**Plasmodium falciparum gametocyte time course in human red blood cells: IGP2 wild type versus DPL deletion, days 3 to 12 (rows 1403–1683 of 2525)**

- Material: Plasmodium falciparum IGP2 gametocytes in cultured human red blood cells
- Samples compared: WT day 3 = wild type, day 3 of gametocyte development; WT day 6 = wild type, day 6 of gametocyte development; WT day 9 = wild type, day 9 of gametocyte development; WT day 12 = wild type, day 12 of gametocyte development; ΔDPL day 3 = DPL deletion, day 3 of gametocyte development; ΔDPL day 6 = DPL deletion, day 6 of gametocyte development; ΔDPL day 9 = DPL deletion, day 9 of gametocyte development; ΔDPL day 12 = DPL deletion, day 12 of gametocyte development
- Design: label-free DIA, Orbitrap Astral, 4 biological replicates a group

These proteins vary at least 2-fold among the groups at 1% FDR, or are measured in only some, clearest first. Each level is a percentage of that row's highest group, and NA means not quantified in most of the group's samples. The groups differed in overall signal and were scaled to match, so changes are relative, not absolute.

gene,protein_name,WT day 3,WT day 6,WT day 9,WT day 12,ΔDPL day 3,ΔDPL day 6,ΔDPL day 9,ΔDPL day 12
PF3D7_0830700,Exported protein (Hyp9),100,55,32,21,77,34,20,21
PF3D7_1019300,"Zinc finger protein, putative",34,37,48,67,40,56,91,100
PF3D7_0306500,"Cytochrome c oxidase subunit ApiCOX35, putative",44,56,84,99,49,65,82,100
PF3D7_0722600,"U3 small nucleolar RNA-associated protein 7, putative",100,38,37,39,91,45,54,46
PF3D7_0937000,Plasmodium RESA N-terminal domain-containing protein,100,58,37,30,63,32,19,14
PF3D7_0818800,"U3 small nucleolar ribonucleoprotein protein IMP4, putative",100,43,46,52,84,46,60,60
PF3D7_0315500,Large ribosomal subunit protein uL29m,57,74,100,54,42,46,54,42
PMV,Plasmepsin V,93,58,45,48,100,69,52,63
PF3D7_0622800,leucine--tRNA ligase,46,81,80,89,48,87,75,100
PF3D7_1148700,Plasmodium RESA N-terminal domain-containing protein,100,99,57,47,83,62,42,44
PF3D7_1433100,"HID1 domain-containing protein, putative",100,56,47,36,78,54,45,38
PF3D7_1405000,Uncharacterized protein,39,42,50,82,46,64,86,100
PF3D7_0925600,Protein yippee-like,37,48,80,100,33,52,77,81
PF3D7_0724400,"Mitochondrial import inner membrane translocase subunit TIM14, putative",63,39,64,60,63,46,87,100
PF3D7_1432500,"RNA methyltransferase, putative",100,62,64,74,82,50,44,50
GMPS,GMP synthase [glutamine-hydrolyzing],47,75,76,89,50,93,83,100
PF3D7_1322800,Uncharacterized protein,38,53,82,65,43,70,100,88
PF3D7_1441100,KS1 protein,71,73,35,63,83,100,65,24
PF3D7_1317900,"Nucleolar complex protein 4, putative",100,39,46,58,91,46,68,56
PF3D7_0832600,Stevor,100,32,21,26,50,18,16,NA
PF3D7_1209000,"Mago-binding protein, putative",100,56,29,41,86,54,41,43
PF3D7_1233400,Uncharacterized protein,42,81,78,59,47,100,76,64
PF3D7_1434400,Uncharacterized protein,95,50,35,36,100,52,26,43
K1,Potassium channel K1,41,47,83,87,48,65,100,97
PF3D7_1341600,Mannosyltransferase,38,70,81,68,51,100,94,93
PF3D7_1126500,"WD repeat-containing protein, putative",100,53,46,45,94,53,58,49
PF3D7_1102500,Plasmodium RESA N-terminal domain-containing protein,100,84,60,52,88,56,49,48
PF3D7_0819500,DUF155 domain-containing protein,49,53,88,81,48,66,100,95
PF3D7_1462400,Uncharacterized protein,77,78,44,50,100,80,61,59
PF3D7_1116100,"Serine esterase, putative",81,45,43,35,100,49,48,40
PF3D7_1466800,Uncharacterized protein,72,76,53,43,100,69,47,49
PF3D7_0827000,"ATP-dependent RNA helicase DBP10, putative",100,37,38,50,75,37,47,48
PF3D7_0904700,,99,52,46,46,100,63,56,61
PF3D7_1349200,glutamate--tRNA ligase,47,72,86,89,51,82,85,100
PF3D7_1405400,"DNA mismatch repair protein, putative",91,79,100,61,77,53,53,38
PF3D7_1359700,Uncharacterized protein,36,37,72,61,44,60,100,76
PF3D7_1238000,"COPI associated protein, putative",25,27,35,81,36,37,71,100
PF3D7_1432100,"Voltage-dependent anion-selective channel protein, putative",44,56,77,78,46,70,83,100
PF3D7_1325500,Uncharacterized protein,99,55,67,29,100,41,40,28
PF3D7_0525200,"Structural maintenance of chromosomes protein 6, putative",52,42,61,71,58,54,100,97
PF3D7_1133500,Uncharacterized protein,39,65,100,54,36,53,79,61
GAP50,Glideosome-associated protein 50,41,75,98,94,48,84,90,100
PF3D7_1114900,Uncharacterized protein,39,55,71,66,44,71,100,93
PF3D7_0105800,Cyclin-dependent kinases regulatory subunit,92,63,44,48,100,59,58,64
ADA,Adenosine deaminase,47,59,67,79,40,65,81,100
PF3D7_0921500,Uncharacterized protein,100,70,57,40,91,49,38,19
PF3D7_0606800,VFT protein,100,54,52,53,99,46,61,72
PFS38,Merozoite surface protein P38,84,54,39,46,100,51,40,53
PF3D7_0214800,Uncharacterized protein,86,100,91,51,92,82,60,44
PF3D7_0510100,KHDC4/BBP-like KH-domain type I domain-containing protein,91,54,38,36,100,49,36,34
PF3D7_1216500,Male development gene 1,55,45,54,100,53,31,40,64
PF3D7_1436900,Bis(5'-adenosyl)-triphosphatase,32,72,88,80,28,62,66,100
PF3D7_0607400,"G-protein associated signal transduction protein, putative",60,65,100,96,63,50,49,41
PF3D7_1324000,Asparagine synthase,100,44,39,29,93,43,34,32
PF3D7_1024800,Exported protein 3,46,90,100,65,55,85,71,63
PF3D7_0603500,Cation/H+ antiporter,40,46,80,80,43,60,90,100
PF3D7_0804500,RAVE complex protein Rav1 C-terminal domain-containing protein,46,68,100,74,48,74,87,63
PF3D7_0932400,Peptide chain release factor 1,75,86,100,51,61,54,56,38
PF3D7_1132000,"Ubiquitin-like protein, putative",44,63,62,96,48,64,70,100
PF3D7_0109950,Uncharacterized protein,42,63,81,76,48,79,98,100
PF3D7_0826400,Alkyl transferase,100,36,26,13,96,26,23,15
PF3D7_1015400,RecQ mediated genome instability protein 1 OB-fold domain-containing protein,91,56,40,32,100,53,46,45
PF3D7_1242000,Sulfhydryl oxidase,63,65,50,40,100,57,41,43
PF3D7_1038500,Uncharacterized protein,100,67,45,39,78,51,37,35
PF3D7_1312800,Uncharacterized protein,42,78,100,82,63,96,91,82
PF3D7_0731800,"Alpha/beta hydrolase, putative",47,92,81,57,70,100,62,55
PF3D7_1218500,"Dynamin-like protein, putative",100,75,58,47,85,81,65,51
GST,Glutathione S-transferase,42,69,75,85,36,69,62,100
PF3D7_1355900,"RWD domain-containing protein, putative",41,86,100,79,36,92,95,72
PF3D7_0907000,Uncharacterized protein,57,32,50,98,45,36,86,100
PF3D7_0602600,"SAC3 domain-containing protein, putative",90,76,48,55,100,64,49,52
PF3D7_0527100,"Ubiquitin-conjugating enzyme E2 N, putative",34,61,74,75,34,56,70,100
PF3D7_1246300,"Clathrin adaptor domain-containing protein, putative",65,38,70,61,78,56,100,84
PF3D7_1003000,Uncharacterized protein,37,56,100,80,48,76,97,79
PF3D7_1120400,"Alpha/beta hydrolase fold domain containing protein, putative",97,68,48,44,100,62,45,40
PF3D7_1112400,CST complex subunit STN1,43,35,53,100,43,49,84,97
PF3D7_1021900,"PHAX domain-containing protein, putative",82,88,56,47,100,100,74,60
PF3D7_0608700,T-complex protein 1 subunit zeta,53,80,88,100,48,80,81,98
PF3D7_0727800,"Cation transporting ATPase, putative",47,58,79,67,51,80,100,84
PF3D7_1247500,non-specific serine/threonine protein kinase,42,50,64,79,38,66,94,100
PF3D7_0926500,"Tetratricopeptide repeat protein, putative",100,77,52,44,98,78,58,45
PF3D7_1418900,ATP-dependent RNA helicase,100,56,36,46,99,55,52,49
PF3D7_1409800,"CUGBP Elav-like family member 2, putative",54,47,67,81,57,59,100,93
PF3D7_1119200,DUF1764 domain-containing protein,98,70,39,43,100,62,49,39
PF3D7_0302100,non-specific serine/threonine protein kinase,55,72,93,100,47,63,64,57
PF3D7_0113200,Uncharacterized protein,100,71,34,38,76,46,31,36
PF3D7_1148000,"Serine/threonine protein kinase, putative",66,46,65,84,61,58,96,100
PF3D7_1431000,"Mitochondrial ribosomal protein L17-2, putative",41,69,100,72,40,62,82,81
PF3D7_0402100,Plasmodium RESA N-terminal domain-containing protein,100,70,42,56,92,53,48,53
PF3D7_0423500,Glideosome associated protein with multiple membrane spans 2,36,82,100,87,43,89,96,94
PF3D7_1205800,"High mobility group protein B3, putative",89,57,41,40,100,56,51,50
PF3D7_1140200,Histone chaperone domain-containing protein,45,42,36,100,34,44,46,36
PF3D7_1430700,Glutamate dehydrogenase,100,65,65,46,64,34,34,45
PF3D7_1002100,EMP1-trafficking protein,97,70,38,44,100,54,41,51
PF3D7_1337200,1-deoxy-D-xylulose-5-phosphate synthase,100,57,44,38,90,54,42,51
PF3D7_0630500,"Ribosome biogenesis protein YTM1, putative",100,58,47,45,88,57,51,49
PF3D7_0908800,"Mitochondrial carrier protein, putative",48,55,81,72,51,75,100,99
PF3D7_1354600,"60S ribosomal protein L7-2, putative",100,50,41,58,95,53,56,61
PF3D7_1001100.1,"Acyl-CoA binding protein, isoform 1, ACBP1",71,43,27,31,100,74,58,85
PF3D7_1015200.2,cysteine--tRNA ligase,48,71,69,80,40,70,71,100
PF3D7_0906100,"Vacuolar protein sorting-associated protein 46, putative",45,73,79,77,44,70,86,100
PF3D7_0410900,Uncharacterized protein,60,56,77,100,59,46,73,81
PF3D7_0410800,Asparagine-rich protein,80,59,70,73,100,47,54,53
PF3D7_1342300,"Tetratricopeptide repeat protein, putative",41,52,100,68,45,69,98,80
PF3D7_1357900,"Pyrroline-5-carboxylate reductase, putative",94,100,47,74,72,73,43,64
vapA,V-type proton ATPase catalytic subunit A,49,74,92,100,48,69,85,82
PF3D7_0201600,PHISTb domain-containing RESA-like protein 1,100,53,29,32,87,49,37,32
PF3D7_1318500,Uncharacterized protein,25,53,86,100,27,30,37,38
PF3D7_0825300,"SAYSvFN domain-containing protein, putative",41,100,81,53,45,58,41,26
PF3D7_0532600,Uncharacterized protein,100,52,15,24,44,27,NA,NA
PF3D7_0805000,"Alpha/beta hydrolase, putative",43,67,100,80,42,71,78,72
PF3D7_1475600,"Bromodomain protein, putative",100,55,47,44,99,54,59,54
PF3D7_1119900,"Protein transport protein SEC16, putative",100,40,42,50,67,51,70,64
PF3D7_0215400,Uncharacterized protein,100,61,43,39,98,76,54,44
PF3D7_1235200,H(+)-exporting diphosphatase,76,61,38,35,100,65,37,42
PF3D7_0413900,Ubiquitin carboxyl-terminal hydrolase,44,79,82,91,49,84,78,100
PF3D7_1109400,"Essential nuclear protein 1, putative",100,46,60,93,91,59,95,100
PF3D7_0216600,MtN3-like protein,43,44,62,70,50,77,100,92
PF3D7_1419100,ATP-dependent RNA helicase,100,41,33,35,88,38,40,36
PF3D7_1102800,Early transcribed membrane protein 11.2,50,23,9,23,68,100,33,80
PF3D7_1341900,"V-type proton ATPase subunit D, putative",51,73,100,99,49,66,92,81
PF3D7_0208100.1,C2 domain-containing protein,47,64,88,74,60,83,100,92
PF3D7_1224800,Uncharacterized protein,43,74,100,60,36,51,59,54
PF3D7_1129800,Uncharacterized protein,100,60,39,54,86,48,39,50
PF3D7_1020000,"RNA-binding protein 34, putative",100,44,45,56,96,49,57,59
PF3D7_0604500,GYF domain-containing protein,79,66,47,53,100,69,61,57
PF3D7_1204500,Uncharacterized protein,81,35,33,36,100,33,27,40
PF3D7_1435800,"GTPase Era, putative",88,83,100,45,72,51,50,35
PF3D7_1008400,26S proteasome regulatory subunit 4 homolog,47,67,70,100,50,64,76,91
PF3D7_1445800,SSD domain-containing protein,95,81,40,37,100,64,32,31
PF3D7_0806800,"V-type proton ATPase subunit a, putative",49,65,94,90,52,77,96,100
PF3D7_1361000,Protein arginine N-methyltransferase,95,100,68,62,82,76,55,43
PF3D7_1330000.1,"PITH domain-containing protein, putative",17,63,79,100,26,44,52,83
PF3D7_1223200,"Nucleus export protein BRR6, putative",90,61,57,39,100,70,60,43
PF3D7_0206000,"DNA repair protein RAD2, putative",53,54,63,100,47,38,52,67
PF3D7_0408000,Uncharacterized protein,27,71,100,69,43,72,93,86
PF3D7_1420200,"Myosin-specific chaperone UNC, putative",43,68,94,91,51,79,100,98
PF3D7_1472200,histone deacetylase,100,82,61,52,94,85,60,49
PF3D7_0813000,Uncharacterized protein,52,39,61,59,65,47,100,72
PF3D7_1453400,"Gamma-tubulin complex component, putative",47,54,100,100,41,55,96,77
PF3D7_0206200,Pantothenate transporter,33,44,62,79,45,82,93,100
PF3D7_0909700,"FHA domain protein, putative",81,98,61,47,96,100,57,51
PF3D7_1129200,"26S proteasome regulatory subunit RPN7, putative",45,67,66,100,48,68,71,95
PF3D7_1405900,"RNA-binding protein, putative",96,66,48,54,100,65,63,60
Pfn,Profilin,42,69,70,68,52,87,81,100
PF3D7_0314700,RING-type E3 ubiquitin transferase,100,96,75,50,97,77,58,52
PF3D7_0415100,25S rRNA (uridine-N(3))-methyltransferase BMT5-like domain-containing protein,41,67,100,49,39,48,63,44
PF3D7_1423400,Uncharacterized protein,45,59,65,61,48,81,100,89
PF3D7_1132700,"50S ribosomal protein L2, putative",37,69,100,70,35,70,81,73
PF3D7_0931800,"Proteasome subunit beta type-6, putative",47,62,56,100,42,42,64,65
PF3D7_0509300,Uncharacterized protein,46,36,32,100,31,26,53,77
UCH54,Ubiquitin carboxyl-terminal hydrolase UCH54,46,66,65,100,46,64,73,88
PF3D7_0909400,"Exoribonuclease, putative",100,54,44,54,90,63,66,59
PF3D7_1105200,"WD repeat-containing protein WRAP73, putative",NA,25,100,72,NA,14,22,31
PF3D7_1128200,"Multiprotein-bridging factor 1, putative",77,38,47,100,51,38,79,84
PF3D7_0920900,"U4/U6 snRNA-associated-splicing factor, putative",46,67,60,100,48,64,69,85
PF3D7_1325400,Malaria antigen,87,60,59,44,100,70,73,47
PF3D7_1462800,Glyceraldehyde-3-phosphate dehydrogenase,51,69,61,100,48,66,60,98
PF3D7_0317200,non-specific serine/threonine protein kinase,98,69,49,50,100,65,61,62
PF3D7_1144000,40S ribosomal protein S21,100,65,32,83,68,53,74,67
PF3D7_0926400,"Monocarboxylate transporter, putative",90,64,54,48,100,78,67,66
PF3D7_0319400,"Kinesin-8, putative",78,78,72,87,100,54,49,50
PF3D7_0903800,LCCL domain-containing protein,62,49,36,45,100,48,40,59
PF3D7_1321400,Palmitoyltransferase,100,65,57,36,100,73,43,31
PF3D7_1102600,Pv-fam-d protein,100,72,58,53,85,58,49,47
PF3D7_1126300.1,"DnaJ protein, putative",100,54,33,35,99,49,41,36
PF3D7_1206800,Uncharacterized protein,49,89,100,83,51,97,86,84
PF3D7_0514700,"MORN repeat protein, putative",24,31,73,100,25,27,29,29
PF3D7_1454200,Uncharacterized protein,97,44,48,47,100,49,63,54
PF3D7_1403900,"Serine/threonine protein phosphatase CPPED1, putative",59,44,46,87,57,45,58,100
PF3D7_1444600,Uncharacterized protein,NA,24,47,100,20,NA,12,16
PF3D7_1461200,"U3 small nucleolar ribonucleoprotein protein IMP3, putative",100,43,45,54,83,42,55,58
PF3D7_0801300,von Willebrand factor A domain-related protein,19,54,69,89,26,52,56,100
PF3D7_1447100,Uncharacterized protein,100,30,24,48,66,25,53,50
PF3D7_1138800,"WD repeat-containing protein, putative",89,59,50,50,100,55,53,55
PF3D7_1023400,"HORMA domain protein, putative",32,39,91,94,40,56,100,100
PF3D7_0809200,histone acetyltransferase,86,33,19,22,100,33,32,23
PF10_0084,Tubulin beta chain,52,68,80,100,39,44,60,83
PF3D7_1248900,"26S protease regulatory subunit 8, putative",49,67,65,100,51,64,73,91
PNP,Purine nucleoside phosphorylase,44,87,44,91,34,73,56,100
PF3D7_1449700,Exosome complex exonuclease RRP6,54,49,46,100,52,45,57,81
PF3D7_1332700,"ATP-dependent RNA helicase DBP8, putative",92,43,52,47,100,43,51,49
PF3D7_1146000,"Ribosome assembly protein 4, putative",100,72,50,51,95,66,61,53
PF3D7_1359600,K Homology domain-containing protein,100,33,31,26,62,28,27,29
PF3D7_0216000,"DEAD/DEAH box helicase, putative",49,100,83,92,62,100,90,80
PF3D7_0202200,EMP1-trafficking protein,100,72,43,42,94,60,45,49
PF3D7_1226700,"U3 small nucleolar RNA-interacting protein 2, putative",100,40,38,38,94,46,54,42
PF3D7_0810200,"ABC1 family, putative",50,64,100,75,53,73,97,87
PF3D7_0530400,Uncharacterized protein,93,56,63,38,100,46,49,36
PF3D7_1367600,"Ribosome biogenesis protein MRT4, putative",100,46,58,74,90,49,81,73
PF3D7_0719100,"ATP synthase F0 subunit a-like protein, putative",32,57,81,80,40,88,100,93
PF3D7_1360400,Uncharacterized protein,100,66,46,62,84,53,48,57
PF3D7_0919000,Nucleosome assembly protein,38,56,49,100,37,54,55,59
PF3D7_0926900,"Replication termination factor, putative",87,45,56,64,100,47,57,52
PF3D7_1340300,"Nucleolar complex protein 2, putative",96,83,40,56,100,89,53,52
PF3D7_1133100,Uncharacterized protein,100,41,49,61,87,46,63,61
PF3D7_1125300,DNA-directed RNA polymerase,43,67,100,65,43,58,88,75
PF3D7_1243000,"Syntaxin, Qa-SNARE family",44,52,64,69,48,63,84,100
PF3D7_1239200,"AP2 domain transcription factor, putative",95,41,34,39,100,40,28,40
PF3D7_0732200,Rifin,100,32,12,17,24,NA,NA,NA
PF3D7_1303800,PI3K/PI4K catalytic domain-containing protein,48,93,97,84,55,92,100,78
PF3D7_0919700,Pyridoxal phosphate homeostasis protein,42,87,100,100,41,88,85,97
PF3D7_0506500,Uncharacterized protein,79,89,100,93,85,63,56,47
PF3D7_0615600,"Zinc finger protein, putative",100,68,51,47,95,72,54,44
PF3D7_1353100,Uncharacterized protein,100,74,46,48,89,62,52,56
PF3D7_1251500,"ATP-dependent RNA helicase DRS1, putative",100,49,47,52,96,49,65,61
PF3D7_0308300,Uncharacterized protein,87,38,24,22,100,35,36,25
PF3D7_0521200,Uncharacterized protein,44,67,100,55,42,44,58,41
PF3D7_1457500,Vacuolar protein sorting-associated protein 4,39,61,82,77,48,72,84,100
PF3D7_1402800,Uncharacterized protein,80,29,35,31,100,32,29,38
PF3D7_0826900,Uncharacterized protein,49,72,100,93,41,52,58,41
PF3D7_0207100,Uncharacterized protein PF3D7_0207100,45,90,100,74,59,95,76,71
PF3D7_1475400,Cysteine repeat modular protein 4,76,65,39,35,100,55,41,43
PF3D7_1369000,"Glycosylphosphatidylinositol anchor attachment 1 protein, putative",49,84,92,82,62,100,97,92
PF3D7_1336900,tryptophan--tRNA ligase,46,69,87,82,51,86,85,100
PF3D7_0205000,Uncharacterized protein,NA,16,67,100,NA,NA,18,19
PF3D7_1028100,Protoporphyrinogen oxidase,48,68,88,77,60,92,100,98
PF3D7_0813200,Nuclear migration protein nudC,42,72,75,80,51,92,89,100
PF3D7_0827100,"Translation initiation factor IF-2, putative",45,63,100,64,50,53,79,68
PF3D7_0113000,Glutamic acid-rich protein GARP,100,46,20,60,74,48,40,59
PF3D7_1357400,DUF4211 domain-containing protein,47,50,74,76,56,74,100,84
PF3D7_0306100,Uncharacterized protein,97,65,48,55,100,59,61,61
PF3D7_1134200,Ribosomal RNA-processing protein 12-like conserved domain-containing protein,100,45,49,60,87,47,71,65
PF3D7_1339500,Large ribosomal subunit protein mL49,41,79,100,54,36,50,56,44
PF3D7_1421500,Mitochondrial import inner membrane translocase subunit,100,55,39,54,93,50,42,53
PF3D7_0529400.1,Uncharacterized protein,81,62,74,88,100,48,60,64
PF3D7_1010800,"50S ribosomal protein L22, mitochondrial, putative",49,66,100,72,41,46,50,44
PF3D7_1116500,Folate transporter 2,92,62,47,42,100,74,48,54
PF3D7_0713700,Transmembrane protein,43,50,66,83,42,53,73,100
PF3D7_1410100,"Alpha/beta hydrolase, putative",43,60,95,74,59,63,100,79
PF3D7_0528900,Uncharacterized protein,NA,30,71,75,13,37,58,100
PF3D7_0508800,,100,63,54,40,94,59,46,46
PF3D7_1464800,Uncharacterized protein,NA,18,70,100,NA,NA,NA,NA
PF3D7_1353200,Membrane associated histidine-rich protein 2,100,61,48,38,92,53,43,42
PF3D7_1224400,"WD repeat-containing protein, putative",100,43,44,47,87,49,65,48
PF3D7_1441600,Maspardin,100,70,48,31,94,51,39,37
PF3D7_1307100,"U3 small nucleolar RNA-associated protein 6, putative",100,44,39,47,84,40,54,50
PF3D7_0801500,"Nucleolar protein 10, putative",100,48,40,47,84,44,50,59
PF3D7_0104300,"Ubiquitin carboxyl-terminal hydrolase 1, putative",56,43,69,62,69,54,100,79
PF3D7_0518400,Cyclin,NA,48,66,100,NA,17,52,37
PF3D7_1224500,"Histone chaperone ASF1, putative",44,49,47,100,38,46,46,54
PF3D7_0606900,Glutaredoxin-like protein,46,82,92,88,47,81,78,100
PF3D7_1473300,"CKK domain-containing protein, putative",22,64,100,93,24,30,28,32
PF3D7_1124800,Ribosome biogenesis regulatory protein,90,46,56,70,100,52,73,78
PF3D7_0316700,"Protein YOP1, putative",68,61,83,100,72,55,47,54
PF3D7_0417300,"LETM1-like protein, putative",49,72,89,74,58,88,100,89
PF3D7_1370300,Membrane associated histidine-rich protein 1,100,68,45,49,89,55,42,43
PF3D7_0529500,"Cell cycle regulator protein, putative",43,64,71,97,39,70,72,100
HDP,Heme ligase,44,72,100,78,47,67,91,81
PF3D7_1358100,"Sas10 domain-containing protein, putative",100,47,44,57,84,46,65,51
PF3D7_1144500,SUMO-activating enzyme subunit 1,51,59,56,100,41,52,48,55
PF3D7_1024700,Uncharacterized protein,44,66,100,71,42,62,84,79
PF3D7_1334700,MSP7-like protein,100,38,32,25,80,53,44,31
TRX2,Thioredoxin 2,100,52,42,39,93,58,46,44
PF3D7_1422200,Uncharacterized protein,82,67,39,40,100,42,21,28
PF3D7_0731100,EMP1-trafficking protein,100,81,52,47,92,54,49,48
PF3D7_0104100,Putative iron transporter,66,43,36,42,100,65,42,48
PF3D7_1106600,"DEAD/DEAH box helicase, putative",100,50,53,27,88,28,38,37
PF3D7_0816000,"Ribosome assembly protein RRB1, putative",100,63,45,40,87,71,53,42
PF3D7_1442700,Uncharacterized protein,82,98,100,55,87,86,92,40
PF3D7_1037600,DNA 3'-5' helicase,97,78,64,75,100,62,49,46
PF3D7_0912400,"Alkaline phosphatase, putative",45,60,71,77,51,77,85,100
PF3D7_1333700,Histone H3-like centromeric protein CSE4,100,66,46,40,98,68,52,50
PF3D7_0407100,"Methyltransferase, putative",94,42,45,47,100,56,54,61
PF3D7_0611200,"AP2 domain transcription factor, putative",39,59,100,58,40,61,84,64
PF3D7_0922200,S-adenosylmethionine synthase,89,84,63,49,90,100,77,68
PF3D7_0304500,1-cys-glutaredoxin-like protein-1,59,81,95,94,46,59,78,100
PF3D7_0702400,Small exported membrane protein 1,100,72,49,54,90,59,48,55
coxI,Cytochrome b,40,66,86,100,48,67,71,97
PF3D7_0703700,Uncharacterized protein,72,41,41,28,100,76,57,51
PF3D7_1234900,CHCH domain-containing protein,48,47,88,81,36,46,86,100
PF3D7_0817900,High mobility group protein B2,100,53,43,64,89,45,43,46
PF3D7_1459200,"WD repeat-containing protein, putative",82,87,42,47,100,85,63,61
PF3D7_0204500,Aspartate aminotransferase,43,86,95,84,52,99,85,100
MAL13P1.336,Uncharacterized protein MAL13P1.336,86,81,49,67,100,83,57,65
PF3D7_0919800,Oxidation resistance protein 1,47,81,100,84,56,94,93,100
PF3D7_1456200,t-SNARE coiled-coil homology domain-containing protein,100,72,67,39,94,42,49,35
PF3D7_1208100,U3 small nucleolar RNA-associated protein 20 domain-containing protein,100,48,49,54,89,50,61,57
PF3D7_0313000,Uncharacterized protein,100,68,47,45,99,70,55,50
PF3D7_0924200,"Heptatricopeptide repeat-containing protein, putative",100,67,74,43,95,51,54,46
PF3D7_0202700,Octaprenyl pyrophosphate synthase,51,53,100,79,56,47,91,96